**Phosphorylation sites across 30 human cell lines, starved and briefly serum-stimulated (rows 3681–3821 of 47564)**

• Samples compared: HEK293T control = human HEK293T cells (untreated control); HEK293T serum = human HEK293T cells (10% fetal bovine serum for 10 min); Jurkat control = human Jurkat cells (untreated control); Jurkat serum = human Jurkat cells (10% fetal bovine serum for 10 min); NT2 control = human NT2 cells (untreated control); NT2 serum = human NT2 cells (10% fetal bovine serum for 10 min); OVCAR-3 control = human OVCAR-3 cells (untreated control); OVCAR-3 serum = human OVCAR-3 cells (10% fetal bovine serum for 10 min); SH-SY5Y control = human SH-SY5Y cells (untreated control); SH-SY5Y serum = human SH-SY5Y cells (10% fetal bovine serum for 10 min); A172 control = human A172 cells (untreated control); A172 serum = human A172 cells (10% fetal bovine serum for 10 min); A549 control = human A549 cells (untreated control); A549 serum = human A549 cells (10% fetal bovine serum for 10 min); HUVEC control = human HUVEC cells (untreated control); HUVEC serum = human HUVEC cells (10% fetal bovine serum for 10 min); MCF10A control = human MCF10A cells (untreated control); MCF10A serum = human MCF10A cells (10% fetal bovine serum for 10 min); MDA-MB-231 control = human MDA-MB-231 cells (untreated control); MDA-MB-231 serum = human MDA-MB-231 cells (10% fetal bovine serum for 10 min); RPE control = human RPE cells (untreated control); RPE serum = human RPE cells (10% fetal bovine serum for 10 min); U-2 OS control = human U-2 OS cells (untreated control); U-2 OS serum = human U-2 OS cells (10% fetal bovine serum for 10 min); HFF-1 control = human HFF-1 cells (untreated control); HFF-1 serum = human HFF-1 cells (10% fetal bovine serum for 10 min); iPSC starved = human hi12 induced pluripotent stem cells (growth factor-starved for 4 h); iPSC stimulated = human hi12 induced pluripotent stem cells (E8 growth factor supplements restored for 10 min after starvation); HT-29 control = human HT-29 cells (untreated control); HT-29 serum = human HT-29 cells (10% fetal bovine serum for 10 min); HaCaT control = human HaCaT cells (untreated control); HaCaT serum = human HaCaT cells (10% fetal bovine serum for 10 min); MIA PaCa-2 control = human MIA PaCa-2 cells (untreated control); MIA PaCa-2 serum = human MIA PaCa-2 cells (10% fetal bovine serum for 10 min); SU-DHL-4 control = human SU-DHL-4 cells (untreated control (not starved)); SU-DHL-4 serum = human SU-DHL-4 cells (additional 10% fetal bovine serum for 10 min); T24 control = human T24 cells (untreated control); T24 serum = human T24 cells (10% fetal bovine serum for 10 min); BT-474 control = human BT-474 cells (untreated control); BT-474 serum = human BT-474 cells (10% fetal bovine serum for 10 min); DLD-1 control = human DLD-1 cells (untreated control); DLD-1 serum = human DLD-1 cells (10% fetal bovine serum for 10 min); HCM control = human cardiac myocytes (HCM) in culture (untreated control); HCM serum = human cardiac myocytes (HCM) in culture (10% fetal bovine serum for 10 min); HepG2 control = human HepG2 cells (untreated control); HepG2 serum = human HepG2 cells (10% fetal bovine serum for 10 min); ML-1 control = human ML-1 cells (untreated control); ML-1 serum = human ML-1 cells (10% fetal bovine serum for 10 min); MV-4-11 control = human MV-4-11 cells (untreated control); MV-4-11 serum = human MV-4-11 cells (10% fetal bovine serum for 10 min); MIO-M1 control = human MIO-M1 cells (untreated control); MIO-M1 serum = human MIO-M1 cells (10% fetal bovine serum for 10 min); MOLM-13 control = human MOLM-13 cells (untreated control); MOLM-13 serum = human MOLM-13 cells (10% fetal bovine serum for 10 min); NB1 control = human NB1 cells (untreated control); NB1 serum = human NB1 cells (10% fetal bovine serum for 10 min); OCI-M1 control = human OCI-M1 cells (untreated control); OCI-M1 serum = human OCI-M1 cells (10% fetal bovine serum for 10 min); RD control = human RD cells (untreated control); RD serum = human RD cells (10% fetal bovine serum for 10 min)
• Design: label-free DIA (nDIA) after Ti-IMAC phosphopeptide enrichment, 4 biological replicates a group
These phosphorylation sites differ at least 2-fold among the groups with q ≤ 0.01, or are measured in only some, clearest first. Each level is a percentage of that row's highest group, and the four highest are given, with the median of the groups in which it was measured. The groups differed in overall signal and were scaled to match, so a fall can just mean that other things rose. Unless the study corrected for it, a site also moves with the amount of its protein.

DDX21 S466 [Q9NR30]: MOLM-13 serum (100), MOLM-13 control (88), SU-DHL-4 control (45), OCI-M1 control (44), median of 28 (4); CNKSR1 S305 [Q969H4]: HT-29 control (100), HT-29 serum (82), HaCaT control (40), MCF10A control (35), median of 20 (4); CDC42EP2 S109 [O14613]: HFF-1 serum (100), HFF-1 control (78), HUVEC control (36), HUVEC serum (25), median of 54 (3); BAIAP2 S492 [Q9UQB8]: OVCAR-3 control (100), ML-1 serum (100), ML-1 control (76), OVCAR-3 serum (67), median of 50 (27); MISP S284 [Q8IVT2]: A549 serum (100), DLD-1 serum (90), A549 control (70), DLD-1 control (42), median of 20 (18); CRYBG1 S892 [Q9Y4K1]: MCF10A serum (100), HT-29 serum (89), MCF10A control (73), HaCaT serum (68), median of 44 (14); EPB41 S188 [P11171]: NT2 control (100), SU-DHL-4 control (98), SU-DHL-4 serum (90), HEK293T control (88), median of 26 (9); TLN2 T1843 [Q9Y4G6]: NT2 control (100), SH-SY5Y control (52), OVCAR-3 control (37), OVCAR-3 serum (28), median of 52 (3); CDC42BPB S1686 [Q9Y5S2]: HUVEC control (100), HFF-1 control (67), OVCAR-3 control (59), OVCAR-3 serum (52), median of 40 (20); ANK3 S4298 [Q12955]: HCM serum (100), BT-474 serum (49), HCM control (49), BT-474 control (31), median of 46 (3); STXBP5 S692 [Q5T5C0]: OCI-M1 control (100), OCI-M1 serum (97), MCF10A control (49), MCF10A serum (36), median of 56 (6); CDC42EP4 S292 [Q9H3Q1]: A549 serum (100), A549 control (95), MCF10A control (92), U-2 OS serum (89), median of 56 (35); SETD1B T1558 [Q9UPS6]: MV-4-11 serum (100), HFF-1 serum (89), MV-4-11 control (77), HCM serum (53), median of 56 (8); PHLDB2 S468 [Q86SQ0]: HCM serum (100), MCF10A serum (87), T24 serum (69), ML-1 serum (67), median of 42 (19); PRKD3 S27 [O94806]: SH-SY5Y control (100), SH-SY5Y serum (95), SU-DHL-4 control (73), RD serum (69), median of 58 (24); NUFIP2 S212 [Q7Z417]: OVCAR-3 control (100), T24 serum (81), HaCaT control (71), MIA PaCa-2 serum (70), median of 54 (3); TNS1 Y1449 [Q9HBL0]: HCM control (100), HCM serum (51), RPE control (50), RPE serum (43), median of 40 (5); IRX3 S365 [P78415]: MV-4-11 serum (100), MV-4-11 control (73), MCF10A control (68), MCF10A serum (53), median of 28 (5); TP53BP1 S398 [Q12888]: NT2 serum (100), U-2 OS serum (87), A172 serum (87), U-2 OS control (82), median of 52 (34); ANKRD34A S247 [Q69YU3]: NB1 serum (100), NB1 control (60), HFF-1 serum (53), A172 serum (43), median of 32 (2); WDR20 S465 [Q8TBZ3]: RPE serum (100), HFF-1 serum (92), HCM control (84), HCM serum (76), median of 44 (15); ATF7IP S559 [Q6VMQ6]: MIA PaCa-2 serum (100), MIA PaCa-2 control (73), T24 serum (62), HaCaT serum (54), median of 26 (6); C6orf132 S449 [Q5T0Z8]: HaCaT serum (100), MCF10A control (96), HaCaT control (94), MCF10A serum (75), median of 32 (6); RELB S116 [Q01201]: SU-DHL-4 control (100), OCI-M1 control (83), SU-DHL-4 serum (83), OCI-M1 serum (80), median of 46 (9); ZFHX3 S3432 [Q15911]: SH-SY5Y control (100), SH-SY5Y serum (85), BT-474 control (85), HCM control (77), median of 50 (13); FRMD8 S439 [Q9BZ67]: HCM serum (100), HCM control (63), HFF-1 serum (62), ML-1 serum (48), median of 50 (9); MACF1 S3298 [Q9UPN3]: HUVEC serum (100), HUVEC control (71), HCM serum (52), RD serum (48), median of 26 (7).
KIAA1143 S50 [Q96AT1]: iPSC stimulated (100), U-2 OS serum (97), Jurkat serum (84), U-2 OS control (67), median of 60 (18); LARP1B S633 [Q659C4]: HFF-1 control (100), HUVEC control (57), HepG2 control (57), MIO-M1 control (52), median of 56 (9); R3HDM1 S973 [Q15032]: HCM serum (100), RPE serum (66), HFF-1 serum (64), HCM control (60), median of 60 (15); MARCKS S163 [P29966]: HEK293T control (100), MDA-MB-231 control (95), HFF-1 control (81), MIO-M1 serum (76), median of 52 (29); BCL9 S857 [O00512]: NB1 serum (100), NB1 control (98), SH-SY5Y control (30), SH-SY5Y serum (28), median of 36 (4); EIF4H S21 [Q15056]: OVCAR-3 control (100), MIO-M1 serum (94), OVCAR-3 serum (80), ML-1 serum (79), median of 60 (17); SRRM1 S626 [Q8IYB3]: HaCaT control (100), SU-DHL-4 control (89), HaCaT serum (74), SU-DHL-4 serum (73), median of 44 (8); ARID2 S689 [Q68CP9]: SU-DHL-4 control (100), SH-SY5Y control (62), OCI-M1 control (58), OCI-M1 serum (51), median of 58 (17); AHNAK S3159 [Q09666]: HFF-1 serum (100), HFF-1 control (73), OVCAR-3 control (41), OVCAR-3 serum (23), median of 22 (6); EGFR Y1110 [P00533]: MCF10A serum (100), MCF10A control (30), HaCaT serum (19), HaCaT control (19), median of 32 (5); CAPRIN2 S660 [Q6IMN6]: MIA PaCa-2 serum (100), MIA PaCa-2 control (87), RPE serum (36), RPE control (29), median of 50 (5); PCIF1 S144 [Q9H4Z3]: HT-29 serum (100), HT-29 control (74), HepG2 serum (72), HepG2 control (69), median of 60 (35); NUMA1 T2055 [Q14980]: SH-SY5Y control (100), OCI-M1 control (99), OCI-M1 serum (85), NB1 control (73), median of 58 (22); CNK3/IPCEF1 S383 [G9CGD6]: HepG2 control (100), HepG2 serum (90), HFF-1 control (84), MCF10A control (76), median of 54 (26); SAMD4B S592 [Q5PRF9]: OVCAR-3 serum (100), OVCAR-3 control (39), MIO-M1 serum (24), A549 serum (22), median of 56 (8); DLC1 S842 [Q96QB1]: HCM serum (100), HUVEC serum (74), HCM control (60), HUVEC control (55), median of 36 (7); ANKS6 S657 [Q68DC2]: HFF-1 control (100), HFF-1 serum (72), RPE control (57), MIO-M1 control (42), median of 42 (5); WIZ S1106 [O95785]: BT-474 control (100), BT-474 serum (98), OCI-M1 control (64), OCI-M1 serum (60), median of 60 (22); TLN1 S620 [Q9Y490]: HUVEC control (100), HFF-1 control (92), HUVEC serum (82), MIO-M1 control (70), median of 50 (8); KIF1B S527 [O60333]: iPSC starved (100), iPSC stimulated (77), BT-474 control (44), OVCAR-3 control (33), median of 24 (5); IRS2 S736 [Q9Y4H2]: ML-1 serum (100), HFF-1 control (95), SH-SY5Y serum (90), ML-1 control (77), median of 46 (36); FLNA S2152 [P21333]: HFF-1 control (100), RPE serum (92), T24 control (89), MIO-M1 serum (85), median of 60 (10); GAB2 S148 [Q9UQC2]: A172 serum (100), A172 control (65), OCI-M1 serum (55), SH-SY5Y serum (48), median of 34 (8); RPS6KA3 T577 [P51812]: HepG2 serum (100), MV-4-11 serum (71), MCF10A serum (68), ML-1 serum (62), median of 32 (11); MIS18BP1 S671 [Q6P0N0]: OCI-M1 control (100), Jurkat control (95), MOLM-13 control (87), OCI-M1 serum (85), median of 28 (18); GJA1 S306 [P17302]: iPSC stimulated (100), iPSC starved (96), HCM serum (71), HCM control (62), median of 30 (6); SURF6 T229 [O75683]: OCI-M1 serum (100), OCI-M1 control (99), Jurkat serum (74), Jurkat control (66), median of 58 (22).
ERBIN S569 [Q96RT1]: HFF-1 serum (100), A172 serum (62), U-2 OS serum (59), A172 control (51), median of 58 (15); NFATC2 S217 [Q13469]: SU-DHL-4 control (100), SU-DHL-4 serum (70), HepG2 control (50), HepG2 serum (30), median of 32 (2); EIF4B S422 [P23588]: HaCaT serum (100), T24 serum (78), Jurkat control (71), OVCAR-3 serum (47), median of 60 (5); WDR48 S335 [Q8TAF3]: RPE control (100), SU-DHL-4 serum (99), HUVEC control (91), MCF10A control (85), median of 60 (36); DYNC1H1 S2384 [Q14204]: MCF10A control (100), MCF10A serum (97), HFF-1 control (14), RPE control (14), median of 30 (3); ARHGAP29 S1029 [Q52LW3]: HUVEC serum (100), HUVEC control (88), T24 control (79), T24 serum (62), median of 52 (12); EPB41L3 T469 [Q9Y2J2]: U-2 OS control (100), U-2 OS serum (95), MOLM-13 serum (90), MV-4-11 serum (89), median of 34 (28); SEC16A S589 [O15027]: BT-474 serum (100), HFF-1 serum (93), NB1 serum (53), BT-474 control (51), median of 50 (25); CHMP5 S86 [Q9NZZ3]: HCM control (100), HFF-1 control (65), HCM serum (50), HT-29 control (38), median of 48 (11); SRGAP3 S858 [O43295]: MCF10A control (100), MCF10A serum (99), OVCAR-3 serum (18), ML-1 serum (17), median of 28 (2); RMC1 S329 [Q96DM3]: SU-DHL-4 control (100), SU-DHL-4 serum (90), Jurkat control (85), Jurkat serum (74), median of 54 (27); PTPN21 S797 [Q16825]: HFF-1 control (100), HFF-1 serum (77), RPE control (70), HUVEC serum (66), median of 40 (23); ARHGAP29 S930 [Q52LW3]: OVCAR-3 control (100), MDA-MB-231 control (59), OVCAR-3 serum (59), HUVEC control (49), median of 46 (13); ATP11C S1108 [Q8NB49]: HaCaT serum (100), T24 control (94), MCF10A control (91), ML-1 serum (85), median of 44 (24); MAST3 S1203 [O60307]: SU-DHL-4 control (100), SU-DHL-4 serum (86), MV-4-11 control (75), MV-4-11 serum (61), median of 38 (6); KDM4B T1065 [O94953]: SU-DHL-4 control (100), SU-DHL-4 serum (96), MV-4-11 control (21), MV-4-11 serum (21), median of 30 (2); SKI S432 [P12755]: HepG2 serum (100), HepG2 control (83), NB1 control (82), NB1 serum (79), median of 50 (19); UBA1 S46 [P22314]: MIA PaCa-2 serum (100), U-2 OS serum (97), MCF10A serum (93), MIA PaCa-2 control (91), median of 60 (26); PFKP S386 [Q01813]: A549 control (100), A549 serum (93), HUVEC control (76), MCF10A control (75), median of 60 (21); TNK2 S774 [Q07912]: HT-29 control (100), HT-29 serum (79), A172 control (59), A172 serum (58), median of 56 (13); DLG5 S1263 [Q8TDM6]: RPE control (100), HFF-1 control (75), HCM control (69), RPE serum (67), median of 54 (27); ARAP1 S497 [Q96P48]: MOLM-13 serum (100), MOLM-13 control (86), HCM control (70), OCI-M1 serum (55), median of 34 (5); BTF3L4 S109 [Q96K17]: HEK293T control (100), NT2 control (100), NT2 serum (97), HT-29 serum (83), median of 58 (29); DCK S74 [P27707]: SU-DHL-4 serum (100), SU-DHL-4 control (46), U-2 OS control (30), U-2 OS serum (30), median of 54 (4); SH3RF1 S739 [Q7Z6J0]: RPE serum (100), RPE control (82), HUVEC serum (72), MDA-MB-231 control (65), median of 56 (23); PDLIM3 S18 [Q53GG5]: HUVEC control (100), HUVEC serum (92), RD serum (74), RD control (73), median of 30 (2); ESYT3 S697 [A0FGR9]: NT2 control (100), NT2 serum (100), ML-1 control (31), ML-1 serum (29), median of 26 (2).
AKAP12 S381 [Q02952]: HUVEC serum (100), HUVEC control (87), RPE serum (85), RPE control (60), median of 42 (10); HELB S967 [Q8NG08]: HEK293T control (100), HEK293T serum (78), A549 serum (57), A549 control (51), median of 42 (12); CCAR2 T484 [Q8N163]: MOLM-13 serum (100), MOLM-13 control (99), iPSC stimulated (67), A172 serum (64), median of 54 (33); TP53RK T8 [Q96S44]: OCI-M1 serum (100), T24 control (95), MV-4-11 serum (91), BT-474 control (88), median of 26 (65); NFATC2 S326 [Q13469]: SU-DHL-4 control (100), SU-DHL-4 serum (81), HepG2 serum (49), HepG2 control (43), median of 24 (13); PTPN22 S692 [Q9Y2R2]: SU-DHL-4 control (100), SU-DHL-4 serum (91), OCI-M1 serum (35), OCI-M1 control (34), median of 22 (2); TMEM51 S192 [Q9NW97]: OVCAR-3 control (100), OVCAR-3 serum (86), A549 control (81), ML-1 control (68), median of 52 (11); TJP2 S244 [Q9UDY2]: T24 serum (100), HT-29 serum (93), HaCaT control (86), HT-29 control (85), median of 60 (7); GLIS2 S54 [Q9BZE0]: RPE control (100), A172 control (52), OVCAR-3 control (45), A172 serum (43), median of 40 (9); NR3C1 S69 [P04150]: HCM control (100), HCM serum (44), HFF-1 control (40), MIO-M1 control (29), median of 18 (11); CAMK1D T180 [Q8IU85]: RPE control (100), RPE serum (94), NB1 serum (68), OVCAR-3 control (65), median of 36 (21); HIP1 S320 [O00291]: MIA PaCa-2 serum (100), HFF-1 serum (86), HUVEC serum (81), SH-SY5Y serum (73), median of 56 (29); CHD8 S2211 [Q9HCK8]: HepG2 serum (100), BT-474 control (88), BT-474 serum (77), HEK293T serum (61), median of 44 (26); OSBPL1A S539 [Q9BXW6]: HCM control (100), HCM serum (94), MOLM-13 serum (29), MOLM-13 control (28), median of 32 (6); NOP14 S96 [P78316]: Jurkat serum (100), Jurkat control (88), HEK293T serum (67), HEK293T control (54), median of 60 (21); FILIP1L S1082 [Q4L180]: HUVEC control (100), HUVEC serum (91), HepG2 control (58), HepG2 serum (57), median of 34 (6); PLEKHA4 S213 [Q9H4M7]: HCM control (100), HFF-1 control (66), HCM serum (66), RD serum (55), median of 46 (13); CXADR S306 [P78310]: NT2 serum (100), NT2 control (94), iPSC stimulated (41), iPSC starved (34), median of 40 (6); TRIO S2492 [O75962]: NB1 serum (100), HFF-1 serum (98), NB1 control (82), A172 serum (81), median of 50 (15); MAST4 S1419 [O15021]: MCF10A control (100), HUVEC control (83), HUVEC serum (77), HaCaT control (60), median of 38 (8); CIC S1405 [Q96RK0]: MV-4-11 control (100), ML-1 serum (96), MV-4-11 serum (87), MIO-M1 serum (70), median of 52 (13); ARHGEF2 S177 [Q92974]: SU-DHL-4 control (100), OCI-M1 serum (92), OCI-M1 control (87), SU-DHL-4 serum (84), median of 34 (18); ABLIM2 S364 [Q6H8Q1]: NB1 control (100), NB1 serum (99), BT-474 control (80), BT-474 serum (80), median of 40 (13); SIK2 S358 [Q9H0K1]: ML-1 serum (100), MIO-M1 serum (87), ML-1 control (83), MDA-MB-231 serum (61), median of 52 (11); TAF15 S375 [Q92804]: SU-DHL-4 serum (100), SU-DHL-4 control (47), HT-29 serum (43), HaCaT serum (31), median of 54 (3); CEP170B S1548 [Q9Y4F5]: MCF10A serum (100), HFF-1 serum (67), MCF10A control (61), HUVEC control (46), median of 50 (17); MPDZ S230 [O75970]: A549 serum (100), A549 control (75), HUVEC serum (73), HUVEC control (64), median of 44 (25).
PLCH1 S970 [Q4KWH8]: NT2 control (100), NT2 serum (72), iPSC stimulated (59), iPSC starved (58), median of 34 (5); RBM6 S746 [P78332]: OCI-M1 control (100), OCI-M1 serum (89), OVCAR-3 serum (82), MOLM-13 control (82), median of 46 (5); ARID4B S666 [Q4LE39]: BT-474 serum (100), HCM serum (97), T24 serum (77), MIO-M1 serum (68), median of 50 (3); GMIP S19 [Q9P107]: MV-4-11 serum (100), MV-4-11 control (76), SU-DHL-4 control (50), SU-DHL-4 serum (41), median of 50 (3); XRCC5 S580 [P13010]: MIA PaCa-2 serum (100), HepG2 serum (90), SU-DHL-4 control (81), MIA PaCa-2 control (73), median of 44 (24); SQSTM1 S233 [Q13501]: MIO-M1 serum (100), HCM control (99), HCM serum (92), MCF10A control (83), median of 42 (23); COPE S99 [O14579]: MCF10A control (100), MCF10A serum (83), ML-1 control (49), ML-1 serum (47), median of 60 (7); CDC42BPA S1721 [Q5VT25]: HT-29 serum (100), HT-29 control (84), MCF10A control (80), T24 control (63), median of 40 (16); RAB3IL1 S168 [Q8TBN0]: HCM serum (100), HFF-1 serum (96), HCM control (49), MIO-M1 serum (41), median of 42 (22); INPPL1 S241 [O15357]: HUVEC control (100), HUVEC serum (99), OCI-M1 control (73), OCI-M1 serum (68), median of 60 (15); NCAPD2 S1333 [Q15021]: A549 control (100), A549 serum (84), U-2 OS control (81), DLD-1 control (70), median of 42 (46); RAD9A S328 [Q99638]: BT-474 control (100), HepG2 control (96), HepG2 serum (90), BT-474 serum (86), median of 50 (39); ARHGAP32 S1820 [A7KAX9]: HaCaT control (100), HaCaT serum (84), MIA PaCa-2 control (26), MIA PaCa-2 serum (18), median of 22 (2); TCF4 S372 [P15884]: SH-SY5Y control (100), SH-SY5Y serum (80), HFF-1 control (20), NB1 serum (19), median of 34 (7); MISP S543 [Q8IVT2]: HaCaT control (100), HT-29 control (80), HaCaT serum (77), HT-29 serum (74), median of 22 (4); SEC14L1 S648 [Q92503]: HepG2 serum (100), HepG2 control (95), ML-1 control (42), MCF10A control (36), median of 40 (6); PAFAH1B3 S2 [Q15102]: NB1 serum (100), NB1 control (94), OCI-M1 serum (44), OCI-M1 control (43), median of 48 (15); BUD13 S222 and/or S226 [Q9BRD0]: Jurkat control (100), SU-DHL-4 serum (90), SU-DHL-4 control (73), SH-SY5Y control (73), median of 60 (12); ITPRID2 S746 [P28290]: A172 control (100), A172 serum (95), HUVEC control (95), MDA-MB-231 control (81), median of 56 (22); MGRN1 S524 [O60291]: MV-4-11 serum (100), MV-4-11 control (94), NT2 serum (89), NT2 control (82), median of 54 (29); SEMA4C S760 [Q9C0C4]: MV-4-11 serum (100), MV-4-11 control (90), RD control (63), RD serum (40), median of 56 (4); AP3B2 S282 [Q13367]: NB1 serum (100), NB1 control (100), SH-SY5Y control (68), SH-SY5Y serum (58), median of 26 (6); ADD3 T654 [Q9UEY8]: HCM control (100), HCM serum (45), iPSC starved (39), HFF-1 serum (36), median of 40 (8); TOR4A S63 [Q9NXH8]: HFF-1 serum (100), MV-4-11 serum (91), RPE serum (83), MV-4-11 control (79), median of 28 (40); SRSF9 Y17 [Q13242]: MV-4-11 serum (100), SU-DHL-4 control (76), MV-4-11 control (72), SU-DHL-4 serum (71), median of 18 (5); RPRD2 T358 [Q5VT52]: SU-DHL-4 serum (100), HaCaT serum (83), SU-DHL-4 control (82), HaCaT control (81), median of 28 (10); SLC35F2 S5 [Q8IXU6]: Jurkat serum (100), iPSC stimulated (81), U-2 OS control (74), iPSC starved (68), median of 46 (9).
MKI67 S1131 [P46013]: U-2 OS serum (100), DLD-1 serum (91), Jurkat control (90), Jurkat serum (86), median of 60 (37); TRIP6 S142 [Q15654]: HFF-1 serum (100), MIO-M1 control (82), RPE serum (76), MIO-M1 serum (75), median of 46 (25); CYBRD1 S248 [Q53TN4]: RPE serum (100), HFF-1 serum (89), MIO-M1 serum (79), HFF-1 control (71), median of 30 (11); APBA1 S313 [Q02410]: HUVEC serum (100), HFF-1 control (74), HUVEC control (70), HFF-1 serum (61), median of 40 (5); SPTBN1 S1447 [Q01082]: HepG2 control (100), HepG2 serum (84), Jurkat control (80), RD serum (72), median of 40 (6); PLEKHA6 S591 [Q9Y2H5]: MCF10A control (100), MCF10A serum (76), HT-29 control (26), HT-29 serum (26), median of 22 (5).